## Polar serum metabolites in Crohn disease, ulcerative colitis and non-IBD controls (human, positive-ion LC-MS)

Serum was collected from adults with Crohn disease or ulcerative colitis, the two main forms of inflammatory bowel disease, and from people without IBD who were undergoing colonoscopy for screening or other reasons. Diagnoses were made on clinical and histologic criteria. The polar extract was profiled by untargeted reversed-phase liquid chromatography–mass spectrometry in positive ion mode. Patients differed in medications and disease activity, and serum levels can also reflect diet and gut microbes.

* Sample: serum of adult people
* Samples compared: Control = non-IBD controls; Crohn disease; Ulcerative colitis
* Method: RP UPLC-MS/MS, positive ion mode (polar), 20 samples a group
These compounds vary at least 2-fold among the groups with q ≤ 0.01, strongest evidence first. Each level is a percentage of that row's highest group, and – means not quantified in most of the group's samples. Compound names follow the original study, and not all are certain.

metabolite	Control	Crohn disease	Ulcerative colitis
3-Hydroxybutyrylcarnitine	100	16	71
Phenylacetylglutamine	16	100	10
CAR 6:0;DC	100	16	89
CAR 2:0	100	24	71
Urocanic acid	100	25	94
Isovalerylcarnitine	100	36	87
Ergothioneine	100	34	26
Theobromine	39	100	26
CAR 8:0;DC	70	31	100
Glycerol 3-phosphate	47	100	75

Short-chain and modified acylcarnitines (acetylcarnitine, isovalerylcarnitine, 3-hydroxybutyrylcarnitine and a C6 dicarboxylic carnitine) are highest in controls and lowest in Crohn disease, with ulcerative colitis in between. Phenylacetylglutamine, which the liver forms from phenylacetate made by gut bacteria, peaks in Crohn disease at several times the other groups. Some differing compounds, such as theobromine and ergothioneine, come mainly from food, so diet and medication may contribute alongside disease.